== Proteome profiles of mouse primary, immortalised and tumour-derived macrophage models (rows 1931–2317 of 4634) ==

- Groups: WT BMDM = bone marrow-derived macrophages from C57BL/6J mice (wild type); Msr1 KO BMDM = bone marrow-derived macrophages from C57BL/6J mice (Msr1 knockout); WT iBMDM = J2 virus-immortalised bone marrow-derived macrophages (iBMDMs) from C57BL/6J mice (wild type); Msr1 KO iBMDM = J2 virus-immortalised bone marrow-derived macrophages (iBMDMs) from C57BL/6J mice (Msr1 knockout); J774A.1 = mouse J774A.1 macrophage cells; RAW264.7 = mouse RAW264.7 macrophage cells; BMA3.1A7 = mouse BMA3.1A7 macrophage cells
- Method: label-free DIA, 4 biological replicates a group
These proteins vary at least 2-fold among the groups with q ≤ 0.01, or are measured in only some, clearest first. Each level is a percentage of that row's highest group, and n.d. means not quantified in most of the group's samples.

gene	accession	WT BMDM	Msr1 KO BMDM	WT iBMDM	Msr1 KO iBMDM	J774A.1	RAW264.7	BMA3.1A7
Septin8	Q8CHH9	83	100	50	37	83	25	n.d.
Ca2	P00920	n.d.	n.d.	n.d.	n.d.	14	41	100
Wars1	P32921	38	38	61	52	31	84	100
Pbrm1	Q8BSQ9	31	36	56	60	100	61	59
Tprkb	Q8QZZ7	27	20	97	69	67	100	18
Ubr7	Q8BU04	13	56	93	100	49	89	64
Ctsa	P16675	100	98	54	28	93	57	45
Eef1g	Q9D8N0	40	47	79	100	95	93	99
Sdcbp	O08992	96	100	61	56	44	30	32
Scamp3	O35609	92	95	100	72	51	73	39
Psmg2	Q9EST4	35	30	90	100	28	64	55
Ipo13	Q8K0C1	8	16	100	81	50	86	44
Dock8	Q8C147	88	100	34	40	92	54	62
Sco2	Q8VCL2	21	26	34	100	82	38	100
Mrpl21	Q9D1N9	42	35	89	100	78	54	48
Gtf2f1	Q3THK3	36	42	72	80	47	79	100
Sdc4	O35988	79	90	n.d.	16	98	36	100
Rassf2	Q8BMS9	68	64	100	23	44	45	47
Smarcal1	Q8BJL0	21	31	100	71	43	91	58
Tm9sf1	Q9DBU0	46	48	60	65	82	100	21
Gabarapl1	Q8R3R8	100	96	44	47	21	21	35
Atp7a	Q64430	19	32	20	19	100	29	18
Commd5	Q8R395	100	89	61	40	30	51	53
Cdk7	Q03147	24	24	75	73	39	50	100
Ncf1	Q09014	81	77	39	48	33	100	42
Akt1	P31750	77	100	31	34	27	33	33
Mbd3	Q9Z2D8	20	27	64	62	88	60	100
Bloc1s1	O55102	100	99	13	11	n.d.	14	18
Slc17a5	Q8BN82	100	61	11	n.d.	n.d.	n.d.	n.d.
Mlkl	Q9D2Y4	83	85	83	26	62	73	100
Znf787	Q8BIF9	n.d.	n.d.	32	19	8	29	100
Gpr137b	Q8BNQ3	100	75	41	49	18	47	n.d.
Ecpas	Q6PDI5	35	40	74	93	36	71	100
Chd1	P40201	27	24	65	82	100	59	51
C2cd2l	Q80X80	82	100	28	30	26	29	18
Wdr5	P61965	33	48	79	99	100	64	82
Gmpr2	Q99L27	51	40	49	83	63	100	24
Zw10	O54692	20	32	63	78	58	100	71
Atl3	Q91YH5	98	100	64	58	90	89	27
Gtf2f2	Q8R0A0	36	34	93	90	52	82	100
Tjp2	Q9Z0U1	51	43	81	88	24	100	51
Tagln2	Q9WVA4	100	81	36	30	43	30	49
Bcl2l11	O54918	67	48	100	75	18	21	33
Rasa3	Q60790	84	73	40	44	100	42	20
Mbnl1	Q9JKP5	100	35	n.d.	n.d.	n.d.	8	n.d.
Lair1	Q8BG84	67	100	12	35	28	n.d.	n.d.
Diablo	Q9JIQ3	95	53	49	22	17	25	100
Mrpl28	Q9D1B9	32	43	100	91	94	79	43
Rabgef1	Q9JM13	100	97	77	48	32	52	51
Dnm2	P39054	95	100	30	39	44	62	44
Pgd	Q9DCD0	100	97	37	50	32	61	67
Tns3	Q5SSZ5	89	100	32	58	32	71	25
Aifm2	Q8BUE4	59	51	100	43	16	34	14
Lrch4	Q921G6	100	99	33	33	72	78	55
Cct5	P80316	42	45	83	100	79	92	84
Smap	Q9R0P4	96	96	36	29	25	55	100
Selenoo	Q9DBC0	100	90	13	28	26	41	50
Ptrhd1	D3Z4S3	84	100	12	10	n.d.	n.d.	65
Fut11	Q8BHC9	95	100	17	n.d.	90	46	n.d.
Wdr70	Q3TWF6	28	23	68	85	74	100	100
Them6	Q80ZW2	n.d.	n.d.	24	94	100	93	57
Lipe	P54310	59	47	58	15	50	94	100
Speg	Q62407	83	89	100	88	82	19	46
Dipk2a	Q3USZ8	21	22	12	12	100	21	29
Uqcrb	Q9D855	100	83	66	61	86	75	33
Parp2	O88554	n.d.	25	73	66	65	61	100
Dnmbp	Q6TXD4	85	100	20	n.d.	21	15	n.d.
Sema4d	O09126	83	100	11	10	16	21	38
Usp15	Q8R5H1	52	54	62	90	59	100	30
Degs1	O09005	52	86	21	69	100	28	45
Prkaca/Prkacb	P05132	100	93	35	28	31	34	46
Hyi	Q8R1F5	n.d.	n.d.	n.d.	n.d.	19	100	n.d.
Exoc3	Q6KAR6	92	100	37	38	39	49	40
Dennd4b	Q3U1Y4	100	96	59	45	53	77	30
Ppil3	Q9D6L8	23	20	72	100	81	68	48
Rabep1	O35551	56	47	100	49	26	50	25
Afg3l2	Q8JZQ2	39	38	85	100	34	51	42
Ube2o	Q6ZPJ3	34	27	69	100	37	90	70
Dnajc2	P54103	35	38	76	82	40	88	100
Exoc4	O35382	99	100	33	41	40	47	47
Syap1	Q9D5V6	100	89	35	24	23	35	32
Gnai1/Gnai2/Gnai3	B2RSH2	89	100	30	39	85	50	27
Gars1	Q9CZD3	39	43	94	92	77	100	91
Cdipt	Q8VDP6	100	98	29	28	90	25	57
Puf60	Q3UEB3	42	38	75	83	100	68	62
Ppme1	Q8BVQ5	19	35	63	54	29	100	57
Lamtor2	Q9JHS3	97	100	43	20	79	65	44
Commd10	Q8JZY2	100	66	50	21	14	35	64
Pecr	Q99MZ7	n.d.	n.d.	100	40	70	25	22
Carm1	Q9WVG6	18	22	43	58	34	51	100
Uqcrq	Q9CQ69	84	69	84	63	100	82	31
Hsd17b4	P51660	86	100	75	97	77	57	30
Ccdc124	Q9D8X2	87	100	46	52	29	61	56
Ferry3	Q91YN0	83	100	18	12	24	44	n.d.
Sdhb	Q9CQA3	33	27	86	52	59	100	50
Morf4l1	P60762	27	29	35	76	100	32	37
Efl1	Q8C0D5	42	41	71	85	31	75	100
Sf3b6	P59708	35	21	58	66	100	56	59
Cwc22	Q8C5N3	42	37	100	74	70	78	97
Vps4b	P46467	97	100	40	72	40	52	55
Tpd52l2	Q9CYZ2	100	89	56	28	68	44	80
Tefm	Q5SSK3	n.d.	n.d.	100	95	43	19	54
Kif4	P33174	21	22	60	76	100	55	81
Nudcd1	Q6PIP5	21	n.d.	90	100	50	72	58
Seh1l	Q8R2U0	25	30	81	100	82	52	53
Nrp2	O35375	67	100	21	66	79	79	n.d.
Bloc1s5	Q8R015	100	95	76	49	24	67	n.d.
Lpp	Q8BFW7	100	91	38	28	22	20	21
Bag4	Q8CI61	n.d.	n.d.	53	17	23	14	100
Gle1	Q8R322	17	46	84	100	76	76	84
Irf2	P23906	52	42	26	27	77	82	100
Btd	Q8CIF4	100	74	n.d.	20	12	52	n.d.
Rrm2	P11157	11	16	10	51	100	28	21
Erh	P84089	52	39	50	38	33	30	100
Ntpcr	Q9CQA9	39	26	72	100	46	34	23
Gadd45gip1	Q9CR59	34	26	84	100	57	55	47
Smarca1/Smarca5	Q6PGB8	35	38	53	76	100	47	68
Prkx	Q922R0	100	78	14	23	44	54	27
Grpel1	Q99LP6	68	59	86	78	36	40	100
Psmd12	Q9D8W5	35	34	88	100	86	85	52
Dhrs13	Q5SS80	n.d.	18	58	100	59	46	44
Nme7	Q9QXL8	15	15	69	48	42	78	100
Mthfs	Q9D110	81	100	34	31	45	25	17
Hccs	P53702	32	15	69	97	100	69	46
Ctr9	Q62018	27	32	85	98	91	61	100
Nfat5	Q9WV30	n.d.	n.d.	21	10	21	100	n.d.
Lrrc47	Q505F5	90	90	100	81	40	94	55
Selenok	Q9JLJ1	88	100	22	55	76	40	53
Focad	A2AKG8	n.d.	n.d.	71	65	n.d.	100	27
Nipbl	Q6KCD5	31	34	47	49	100	41	45
Rab1a	P62821	95	100	63	53	53	37	36
Smn1	P97801	27	28	83	91	56	80	100
Spag9	Q58A65	98	100	55	47	33	59	36
Vma12	Q5SYH2	28	48	83	100	67	84	48
Xpot	Q9CRT8	19	26	79	67	29	62	100
Saal1	Q9D2C2	n.d.	n.d.	100	89	28	80	33
Slk	O54988	100	99	100	88	36	79	82
Tbcb	Q9D1E6	80	100	35	41	36	61	41
Ndufv3	Q8BK30	100	67	52	15	19	29	95
Bak1	O08734	100	85	25	33	51	36	54
Itprid2	Q922B9	80	90	34	25	60	100	39
Peak1	Q69Z38	100	98	32	27	44	42	54
Nsfl1c	Q9CZ44	50	48	53	33	39	40	100
Tbc1d23	Q8K0F1	32	30	17	23	55	100	n.d.
Tomm22	Q9CPQ3	37	15	65	60	37	42	100
Atp2a3	Q64518	88	100	n.d.	n.d.	40	21	48
Pygb	Q8CI94	76	75	59	27	63	43	100
Phpt1	Q9DAK9	23	21	99	100	53	79	27
Clptm1	Q8VBZ3	72	82	41	59	100	30	43
P4hb	P09103	62	66	39	41	63	100	40
Sccpdh	Q8R127	27	23	n.d.	n.d.	100	13	27
Plin2	P43883	35	18	27	100	14	21	77
Rp2	Q9EPK2	100	80	46	46	51	67	21
Trmt5	Q9D0C4	32	36	92	78	57	73	100
Metap2	O08663	30	24	60	100	70	46	24
Raly	Q64012	52	52	51	46	100	33	77
Igf2bp2	Q5SF07	100	78	26	16	n.d.	58	n.d.
Vrk1	Q80X41	40	43	68	62	80	74	100
Ppp3ca	P63328	95	100	34	36	42	34	50
Ap1s3	Q7TN05	n.d.	n.d.	10	n.d.	100	n.d.	49
Agps	Q8C0I1	39	45	57	40	100	52	41
Mdh2	P08249	39	39	77	100	65	85	53
Trio	Q0KL02	73	100	34	32	62	26	31
Pfkm	P47857	48	42	83	59	21	41	100
Rnf128	Q9D304	33	100	n.d.	9	n.d.	n.d.	n.d.
Cdc26	Q99JP4	58	40	31	20	n.d.	13	100
Aldh16a1	Q571I9	66	61	64	46	35	100	40
Zc3hc1	Q80YV2	42	34	100	100	92	74	79
Aaas	P58742	15	27	56	67	100	57	65
Acsf3	Q3URE1	n.d.	n.d.	75	100	20	40	38
Dnmt3a	O88508	36	32	100	75	77	27	33
Nars2	Q8BGV0	n.d.	n.d.	68	100	41	31	61
Usp39	Q3TIX9	41	38	60	61	100	71	95
Ublcp1	Q8BGR9	n.d.	n.d.	28	27	13	100	67
Mau2	Q9D2X5	57	n.d.	28	32	92	14	100
Rnaseh2c	Q9CQ18	41	36	100	91	29	54	48
Ctdp1	Q7TSG2	60	54	70	74	27	72	100
Slc12a9	Q99MR3	100	66	34	24	56	41	20
Nudt3	Q9JI46	30	17	70	74	75	100	26
Sephs2	P97364	96	100	13	30	n.d.	67	41
Slc16a3	P57787	25	30	n.d.	n.d.	n.d.	65	100
Fkbp1a	P26883	25	21	100	52	38	81	35
Cstf2t	Q8C7E9	89	98	60	14	100	54	n.d.
Klc2	O88448	45	40	23	35	27	100	37
Scamp2	Q9ERN0	100	97	39	40	56	48	36
Ptpn23	Q6PB44	97	100	67	61	33	65	72
Mt2	P02798	n.d.	n.d.	81	100	85	61	10
Tmx1	Q8VBT0	39	44	40	53	100	65	28
Slu7	Q8BHJ9	27	40	80	100	97	79	73
Arhgap12	Q8C0D4	73	100	67	54	24	34	52
Timm50	Q9D880	37	39	72	98	100	59	60
Twnk	Q8CIW5	n.d.	n.d.	88	100	n.d.	11	n.d.
Mcrip1	Q3UGS4	100	61	56	10	30	64	50
Psmd9	Q9CR00	95	86	100	50	28	72	78
Rplp0	P14869	41	43	76	96	100	74	68
Ipo5	Q8BKC5	42	43	83	100	36	42	83
Commd1	Q8K4M5	100	96	93	79	28	96	43
Cul4b	A2A432	35	35	97	76	85	79	100
Mecp2	Q9Z2D6	100	74	46	39	36	70	20
Frg1	P97376	41	48	70	69	76	80	100
Utp4	Q8R2N2	n.d.	n.d.	76	92	90	36	100
Rel	P15307	47	48	73	48	27	100	45
Sphk2	Q9JIA7	100	98	27	25	29	49	22
Shc1	P98083	68	58	99	44	28	91	100
Babam2	Q8K3W0	100	83	87	61	31	81	78
Lpgat1	Q91YX5	83	100	19	30	43	41	18
Mpc1	P63030	40	26	66	85	100	55	24
Armc6	Q8BNU0	26	25	61	100	47	80	68
Cpox	P36552	30	35	47	73	81	100	56
Elp4	Q9ER73	n.d.	n.d.	100	39	28	54	69
Cbx4	O55187	n.d.	n.d.	22	59	67	64	100
Sipa1	P46062	66	76	31	33	49	38	100
Pbk	Q9JJ78	24	29	99	100	32	33	66
Htatip2	Q9Z2G9	90	100	47	61	96	65	28
Rpp25l	Q99JH1	29	39	69	67	59	69	100
Fam210a	Q8BGY7	27	44	71	100	22	37	96
Nt5c	Q9JM14	100	78	43	39	31	88	64
Nudt9	Q8BVU5	66	77	69	60	29	100	60
Camk1d	Q8BW96	74	93	39	25	100	87	n.d.
Rap1b	Q99JI6	42	48	52	55	100	66	23
Ndufa7	Q9Z1P6	48	25	100	60	62	85	30
Rpl5	P47962	45	48	81	90	77	100	92
Ccdc50	Q810U5	58	60	22	21	23	100	39
Klc1	O88447	86	100	42	46	34	67	41
Gnptg	Q6S5C2	86	100	39	58	19	48	11
Dhodh	O35435	44	42	68	100	87	38	86
Cdk11b	P24788	42	40	96	100	100	99	54
B2m	P01887	100	75	86	26	68	58	34
Snip1	Q8BIZ6	18	27	57	100	89	68	68
Mrpl4	Q9DCU6	43	40	88	100	95	66	55
Cstf3	Q99LI7	27	21	79	79	100	70	67
Rbm8a	Q9CWZ3	39	34	87	79	100	89	93
Timm17a	Q9Z0V8	20	19	34	100	95	26	44
Pnpla7	A2AJ88	43	32	90	100	22	37	23
Mrpl15	Q9CPR5	38	37	93	100	84	80	43
Sypl1	O09117	100	74	17	47	40	30	32
Unk	Q8BL48	64	68	52	26	16	43	100
Tubb2b	Q9CWF2	n.d.	n.d.	13	n.d.	100	14	n.d.
Hnrnph1	O35737	33	37	71	100	94	84	70
Pogz	Q8BZH4	26	31	83	53	100	69	93
Dhx15	O35286	39	40	87	100	85	75	92
Metrnl	Q8VE43	n.d.	n.d.	n.d.	n.d.	100	13	n.d.
G3bp1	P97855	35	36	79	100	83	72	43
Tes	P47226	55	61	31	40	100	64	95
Nipsnap3b	Q9CQE1	100	64	53	88	67	83	26
Cic	Q924A2	84	100	34	24	54	43	54
Dctn1	O08788	98	100	52	46	39	70	49
Gde1	Q9JL56	61	65	56	100	49	64	19
Prim1	P20664	32	25	61	76	100	66	86
Idh1	O88844	97	95	56	45	34	100	31
Cdc5l	Q6A068	36	34	58	67	100	55	77
Cyb5b	Q9CQX2	73	71	75	62	35	45	100
Usp25	P57080	85	100	28	43	45	57	71
Shfl	Q8CAK3	n.d.	n.d.	100	57	14	76	74
Cryl1	Q99KP3	93	100	39	24	61	92	35
Nr2c2ap	Q3TV70	n.d.	n.d.	100	40	17	95	n.d.
Tsn	Q62348	31	32	65	100	67	55	64
U2surp	Q6NV83	40	39	69	91	100	61	64
Slc29a1	Q9JIM1	25	18	69	100	61	23	28
Manba	Q8K2I4	87	73	54	69	100	34	27
Lnpep	Q8C129	94	100	36	51	89	42	59
Dnajc17	Q91WT4	20	29	74	64	82	100	52
Polr1d	P97304	n.d.	n.d.	80	100	48	33	50
Ldha	P06151	46	47	69	74	35	100	91
Stau1	Q9Z108	55	69	71	41	78	34	100
Dock7	Q8R1A4	85	87	44	65	31	100	49
Tcof1	O08784	30	34	60	50	47	67	100
Lsm3	P62311	47	38	53	25	26	31	100
Ddx39a/Ddx39b	Q8VDW0	39	41	81	73	100	80	95
Wdr91	Q7TMQ7	80	87	100	68	40	66	33
Ermp1	Q3UVK0	39	55	25	43	100	60	69
Eif2ak2	Q03963	48	47	55	26	72	100	46
Ube2k	P61087	43	43	87	100	36	74	58
Ywhag	P61982	100	88	75	61	36	75	89
Nrros	Q8BMT4	48	78	19	21	100	23	39
Pdia4	P08003	47	51	39	43	100	48	41
Slc2a3	P32037	n.d.	n.d.	n.d.	18	100	17	n.d.
Abcf1	Q6P542	44	56	94	100	64	83	67
Exosc5	Q9CRA8	38	31	97	92	100	86	84
Strbp	Q91WM1	n.d.	n.d.	24	30	34	16	100
Aen	Q9CZI9	n.d.	n.d.	15	100	78	26	n.d.
Cwc27	Q3TKY6	30	31	90	73	56	100	62
Uba5	Q8VE47	92	100	44	41	32	96	61
Sec63	Q8VHE0	50	49	64	100	61	95	38
Ndufa5	Q9CPP6	n.d.	18	100	76	69	76	33
Sap30	O88574	n.d.	n.d.	62	81	100	51	14
Mrps30	Q9D0G0	38	38	84	100	84	67	48
Tbc1d24	Q3UUG6	100	92	93	44	14	93	17
Numb	Q9QZS3	98	100	30	44	34	79	26
Babam1	Q3UI43	100	95	71	40	33	57	84
Mta3	Q924K8	48	43	32	49	97	43	100
Nsd2	Q8BVE8	23	23	15	32	100	24	44
Brf1	Q8CFK2	n.d.	n.d.	8	n.d.	n.d.	25	100
Mmut	P16332	41	23	88	100	70	79	55
Nck1	Q99M51	97	100	49	64	32	78	53
Pgap1	Q3UUQ7	100	84	60	69	36	15	n.d.
Fam118b	Q8C569	n.d.	n.d.	100	58	10	62	31
Cd48	P18181	100	88	27	31	n.d.	n.d.	n.d.
Trim21	Q62191	97	100	15	n.d.	46	25	n.d.
Tle5	P63002	100	98	11	n.d.	n.d.	n.d.	18
Rbm5	Q91YE7	31	28	43	49	100	47	61
Myo5b/Myo5a	P21271	100	99	69	76	63	55	25
Ttc5	Q99LG4	19	n.d.	81	81	67	100	70
Kri1	Q8VDQ9	30	27	68	86	94	72	100
Mtco2	P00405	75	68	100	55	79	96	35
Hebp1	Q9R257	80	100	n.d.	26	25	96	n.d.
Mrpl23	O35972	41	39	99	82	100	77	51
Clcn4/Clcn5	Q61418	90	100	10	n.d.	29	8	24
Trim3	Q9R1R2	97	100	20	n.d.	33	46	n.d.
Psmb8	P28063	100	94	47	26	87	61	51
Taf6	Q62311	23	33	80	81	100	84	67
Cox4i1	P19783	100	91	75	77	83	70	39
Etv3	Q8R4Z4	51	66	28	20	63	100	63
Tmem14c	Q9CQN6	88	100	60	68	89	39	34
Iars1	Q8BU30	40	45	94	79	49	92	100
Dstn	Q9R0P5	90	92	75	41	100	45	40
Mrps25	Q9D125	24	31	71	100	75	70	56
Rnf31	Q924T7	100	80	39	20	22	72	21
Chid1	Q922Q9	51	63	49	81	48	100	16
Oard1	Q8R5F3	38	58	45	35	25	28	100
Tsnax	Q9QZE7	49	37	86	100	47	34	73
Ankfy1	Q810B6	92	100	41	39	57	67	37
Stk11ip	Q3TAA7	100	68	26	31	24	32	19
Ubqln2	Q9QZM0	100	98	52	40	34	37	65
Med9	Q8VCS6	n.d.	100	7	n.d.	n.d.	n.d.	60
Cbl	P22682	88	97	44	40	59	58	100
Lyn	P25911	56	61	29	49	100	53	31
Rpl38	Q9JJI8	69	77	27	26	35	26	100
Rab27a	Q9ERI2	n.d.	n.d.	n.d.	n.d.	100	14	30
Snrpd3	P62320	57	55	79	82	100	28	65
Med8	Q9D7W5	15	22	81	59	56	42	100
Prpsap2	Q8R574	33	33	75	47	32	70	100
Vars2	Q3U2A8	16	n.d.	100	67	82	78	55
Asph	Q8BSY0	72	71	29	39	44	100	59
Tcp1	P11983	42	44	86	100	77	84	78
Uba6	Q8C7R4	43	44	74	71	26	100	70
Pdpk1	Q9Z2A0	69	67	40	26	45	51	100
Pkn1	P70268	100	99	42	33	34	51	36
Dop1b	Q3UHQ6	78	100	20	n.d.	n.d.	30	n.d.
Chchd4	Q8VEA4	54	52	11	12	n.d.	n.d.	100
Arhgef1	Q61210	96	100	46	42	65	92	73
Nfatc1	O88942	84	100	32	17	17	71	48
Fuca1	Q99LJ1	41	41	24	38	100	55	28
Trmt1	Q3TX08	26	26	86	69	62	71	100
Rfc1	P35601	30	36	87	100	83	80	83
Gspt2/Gspt1	Q149F3	39	48	90	100	41	80	84
Tbc1d5	Q80XQ2	100	100	46	28	47	64	87
Adpgk	Q8VDL4	46	45	45	51	100	62	36
Mfn1	Q811U4	n.d.	n.d.	78	37	100	19	n.d.
Maf	P54843	100	100	n.d.	n.d.	n.d.	n.d.	11
Mmtag2	Q99LX5	30	22	62	65	100	77	70
Tmpo	Q61033	51	56	91	94	100	81	34
Atrx	Q61687	26	31	76	100	71	62	41
Dnm3	Q8BZ98	89	100	41	39	24	29	23
Kif2a	P28740	55	52	82	100	37	64	90
Aco2	Q99KI0	45	40	65	56	87	100	34
Glipr2	Q9CYL5	54	57	n.d.	20	41	n.d.	100
Xrcc6	P23475	n.d.	n.d.	100	21	71	60	31
Fam114a2	Q8VE88	58	56	74	66	37	100	25
Mtpap	Q9D0D3	35	26	73	100	47	52	61
Plekhf1	Q3TB82	98	100	74	31	n.d.	26	50
Mcl1	P97287	57	63	97	73	59	100	32
Ppib	P24369	98	100	44	63	87	73	45
Iqsec1	Q8R0S2	83	85	31	29	100	100	74
Dnmt1	P13864	28	36	49	60	100	50	58
Ensa	P60840	46	49	77	18	39	100	44
Ppp6r1	Q7TSI3	87	100	44	39	47	46	73
Tomm40	Q9QYA2	30	30	79	73	100	48	84
Hmgcs1	Q8JZK9	30	32	42	100	97	22	36
Gcn1	E9PVA8	54	56	84	100	40	95	100
Ubap1	Q8BH48	100	67	32	17	19	25	26
Tbc1d13	Q8R3D1	100	79	46	32	20	22	25
Slc23a2	Q9EPR4	48	34	70	93	58	100	18
Rpa2	Q62193	28	38	61	55	65	49	100
Acsl4	Q9QUJ7	31	25	38	42	100	33	58
Crkl	P47941	100	94	58	44	34	56	75
Lhpp	Q9D7I5	n.d.	n.d.	n.d.	100	40	15	n.d.
Itgb7	P26011	n.d.	n.d.	6	n.d.	n.d.	31	100
Pfdn6	Q03958	45	71	91	26	41	38	100
Nfu1	Q9QZ23	73	69	70	48	36	43	100
Asl	Q91YI0	100	99	40	33	31	35	49
Tex10	Q3URQ0	31	25	69	100	77	47	54
Vrk2	Q8BN21	44	38	33	40	100	33	29
Ostm1	Q8BGT0	n.d.	n.d.	100	45	13	34	n.d.
Rac1	P63001	100	90	46	49	46	59	32
Prune2	Q52KR3	100	6	17	21	31	20	n.d.
Flad1	Q8R123	27	26	100	55	40	67	35